== Heart septum proteome of rat strains that differ in mitochondrial or nuclear genome: conplastic mtSHR and mtF344 rats and progenitor F344 rats ==

Conplastic rats share the nuclear genome of the spontaneously hypertensive rat (SHR) but carry a mitochondrial genome from either SHR or the Fischer 344 (F344) strain. They were made by repeated backcrossing of females onto SHR males. The F344 progenitor strain differs from both in its nuclear genome as well. Heart septum was taken from adult males of each strain and analysed by label-free proteomics.

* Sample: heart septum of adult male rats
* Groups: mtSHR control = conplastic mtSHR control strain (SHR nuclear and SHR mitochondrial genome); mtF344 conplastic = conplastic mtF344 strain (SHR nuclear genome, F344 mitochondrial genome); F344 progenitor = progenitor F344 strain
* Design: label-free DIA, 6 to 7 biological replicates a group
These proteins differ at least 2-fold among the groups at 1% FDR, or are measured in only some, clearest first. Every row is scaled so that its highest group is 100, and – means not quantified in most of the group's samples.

Gene	Name	mtSHR control	mtF344 conplastic	F344 progenitor
Rnls	Renalase	100	98	10
Plcd1	1-phosphatidylinositol 4,5-bisphosphate phosphodiesterase delta-1	18	19	100
Akr1b10	Aldo-keto reductase family 1, member B8	19	18	100
Prodh	Proline dehydrogenase	9	10	100
Ak1	Adenylate kinase isoenzyme 1	99	100	21
Nqo2	Ribosyldihydronicotinamide dehydrogenase [quinone]	20	20	100
Ifit1	Interferon-induced protein with tetratricopeptide repeats 1	100	74	11
RT1-Bb	Rano class II histocompatibility antigen, B-1 beta chain	–	11	100
Nol3	Nucleolar protein 3	22	23	100
Bphl	Biphenyl hydrolase like	100	98	26
ENSRNOG00000066406	Ig-like domain-containing protein	100	64	11
ENSRNOG00000065855	Ig-like domain-containing protein	94	100	16
Sardh	Sarcosine dehydrogenase, mitochondrial	31	34	100
Cd36	Platelet glycoprotein 4	27	29	100
Serpina3l	Serine protease inhibitor A3L	19	22	100
ENSRNOG00000064589	Ig-like domain-containing protein	74	100	20
ENSRNOG00000071026	Ig-like domain-containing protein	92	100	15
Irgm	Immunity-related GTPase family M protein	21	20	100
Hmox1	Heme oxygenase 1	70	100	19
Echdc3	Enoyl-CoA hydratase domain-containing protein 3, mitochondrial	100	96	34
Csdc2	Cold shock domain-containing protein C2	100	99	33
Ccdc127	Coiled-coil domain-containing protein 127	37	34	100
Nudt12	NAD-capped RNA hydrolase NUDT12	100	89	28
ENSRNOG00000070192	Ig-like domain-containing protein	100	66	15
Pdk4	[Pyruvate dehydrogenase (acetyl-transferring)] kinase isozyme 4, mitochondrial	100	98	22
LOC100361052	Ig-like domain-containing protein	66	100	19
Serpinb9	Serpin family B member 9	34	34	100
AABR07060872.1	Ig-like domain-containing protein	97	100	26
Col6a6	Collagen type VI alpha 6 chain	20	17	100
Sars2	serine--tRNA ligase	38	39	100
Klhl40	Kelch-like family member 40	90	100	31
Tcp11l2	T-complex protein 11-like protein 2	83	100	25
Ifgga2l1	Similar to interferon-inducible GTPase	99	100	33
Pfn2	Profilin-2	100	97	42
Pter	N-acetyltaurine hydrolase	97	100	38
Iars1	isoleucine--tRNA ligase	46	44	100
Ggact	Gamma-glutamylaminecyclotransferase	100	92	35
Lsp1	Lymphocyte-specific protein 1	27	26	100
Slc25a10	Mitochondrial dicarboxylate carrier	99	100	39
ENSRNOG00000067079	Ig-like domain-containing protein	100	83	20
Ogdhl	2-oxoglutarate dehydrogenase-like, mitochondrial	100	99	34
ENSRNOG00000071189	Uncharacterized protein	85	100	25
Hopx	Homeodomain-only protein	69	100	27
Pyroxd2	Pyridine nucleotide-disulfide oxidoreductase domain-containing protein 2	36	41	100
Msra	Mitochondrial peptide methionine sulfoxide reductase	45	47	100
Tapbp	Tapasin	37	32	100
ENSRNOG00000065952	Ig-like domain-containing protein	100	93	25
Igtp	Interferon gamma induced GTPase	30	29	100
Slc27a1	Long-chain fatty acid transport protein 1	94	100	42
Psmb10	Proteasome subunit beta type-10	34	31	100
Ddc	Aromatic-L-amino-acid decarboxylase	30	38	100
Kyat1	Kynurenine--oxoglutarate transaminase 1	51	49	100
L3hypdh	trans-L-3-hydroxyproline dehydratase	45	41	100
Flad1	FAD synthase	50	44	100
ENSRNOG00000064086	Ig-like domain-containing protein	100	85	25
Hmgcl	Hydroxymethylglutaryl-CoA lyase, mitochondrial	96	100	39
ENSRNOG00000066814	Ig-like domain-containing protein	100	100	32
Stxbp6	Syntaxin binding protein 6	77	100	32
Vnn1	Pantetheinase	95	100	37
Txnip	Thioredoxin-interacting protein	90	100	36
Abra	Actin-binding Rho-activating protein	100	97	31
Psmb9	Proteasome subunit beta type-9	38	37	100
Synm	Synemin	45	49	100
Pnpo	Pyridoxine-5'-phosphate oxidase	98	100	44
Abcb10	ATP binding cassette subfamily B member 10	95	100	48
Hdhd5	Haloacid dehalogenase like hydrolase domain containing 5	37	39	100
Efnb3	Ephrin B3	44	49	100
Stat1	Signal transducer and activator of transcription	44	39	100
Fhl2	Four and a half LIM domains protein 2	91	100	44
Tap2	Antigen peptide transporter 2	40	37	100
Abcg3	ATP-binding cassette, subfamily G (WHITE), member 3	100	96	45
Cyp4f6	Cytochrome P450 4F6	84	100	36
P20762	Ig gamma-2C chain C region	100	84	27
Coro1a	Coronin-1A	47	46	100
ENSRNOG00000063707	Ig-like domain-containing protein	100	86	27
Eef2k	Eukaryotic elongation factor 2 kinase	46	48	100
Gaa	Lysosomal alpha-glucosidase	50	52	100
Gja1	Gap junction alpha-1 protein	51	50	100
P11517	Hemoglobin subunit beta-2	100	93	48
Ces1c	Carboxylesterase 1C	100	89	38
Jchain	Joining chain of multimeric IgA and IgM	100	91	25
Gstm1	Glutathione S-transferase Mu 1	96	100	47
Igh-1a	Ig gamma-2B chain C region	100	95	36
Pycard	PYD and CARD domain containing	41	48	100
Clic2	Chloride intracellular channel protein 2	46	50	100
Ggps1	Geranylgeranyl pyrophosphate synthase	93	100	43
Pklr	Pyruvate kinase PKLR	100	92	38
Tap1	Antigen peptide transporter 1	41	43	100
C6h14orf180	Uncharacterized protein	34	–	100
Plin2	Perilipin	51	40	100
Atp8a1	Phospholipid-transporting ATPase	100	92	42
Apob	Apolipoprotein B-100	96	100	46
ENSRNOG00000068610	Ig-like domain-containing protein	82	100	31
Apoa1	Apolipoprotein A-I	100	93	46
Acta1	Actin, alpha skeletal muscle	79	100	32
Snca	Alpha-synuclein	42	36	100
Cd300lg	Cd300 molecule-like family member G	100	87	31
Pnpla2	Patatin-like phospholipase domain-containing protein 2	92	100	33
ENSRNOG00000066971	Ig-like domain-containing protein	100	98	40
ENSRNOG00000062762	Ig-like domain-containing protein	83	100	38
ENSRNOG00000064930	Ig-like domain-containing protein	92	100	29
Ly6c	Ly6-C antigen	79	100	48
Alas1	5-aminolevulinate synthase, non-specific, mitochondrial	–	26	100
Gbp6-ps2	Similar to guanylate binding protein family, member 6	34	30	100
Ehhadh	Peroxisomal bifunctional enzyme	100	93	47
Ifi47	Interferon gamma inducible protein 47	44	44	100
ENSRNOG00000067934	Ig-like domain-containing protein	100	71	37
Ucp3	Putative mitochondrial transporter UCP3	100	99	46
Ddx28	ATP-dependent RNA helicase	100	85	32
Bpgm	Phosphoglycerate mutase	100	81	46
Sult1a1	Sulfotransferase 1A1	93	100	33
Slc25a21	Mitochondrial 2-oxodicarboxylate carrier	54	49	100
Retreg1	Reticulophagy regulator 1	82	100	43
Ceacam1	Cell adhesion molecule CEACAM1	96	100	32
Pla2g7	Platelet-activating factor acetylhydrolase	90	100	42
Mrps14	Mitochondrial ribosomal protein S14	69	100	48
Psmb8	Proteasome subunit beta type-8	55	49	100
Fgf12	Fibroblast growth factor 12	100	99	49
Aif1l	Allograft inflammatory factor 1-like	70	100	39
Apoa2	Apolipoprotein A-II	40	75	100
Tspan2	Tetraspanin-2	48	44	100
Rbp1	Retinol-binding protein 1	52	43	100
Trim63	E3 ubiquitin-protein ligase TRIM63	100	86	37
Atp1a3	Sodium/potassium-transporting ATPase subunit alpha-3	40	49	100
Sparc	SPARC	46	53	100
Neu1	Sialidase-1	–	41	100
Paxx	PAXX, non-homologous end joining factor	55	49	100
ENSRNOG00000065690	Ig-like domain-containing protein	100	97	43
AABR07034730.2	Ig-like domain-containing protein	66	100	41
ENSRNOG00000067603	Ig-like domain-containing protein	93	100	44
Ctsl	Procathepsin L	81	100	47
Patj	InaD-like protein	78	100	44
Orm1	Alpha-1-acid glycoprotein	100	92	44
ENSRNOG00000063171	Ig-like domain-containing protein	93	100	49
Isg15	ISG15 ubiquitin-like modifier	100	91	48
Srxn1	Sulfiredoxin-1	100	95	50
S100a9	Protein S100-A9	100	95	49
Gap43	Neuromodulin	80	47	100
Gprin3	GPRIN family member 3	52	49	100
Add2	Beta-adducin	100	79	48

Most of the strongest differences set the F344 progenitor apart from both SHR-nuclear strains. Examples are renalase and adenylate kinase 1, which are low in F344, and CD36, proline dehydrogenase and the MHC class II chain RT1-Bb, which are high in F344; these most likely reflect nuclear genetic background rather than mitochondrial haplotype. Immunoglobulin chains and alpha-1-acid glycoprotein partly come from blood held in the heart.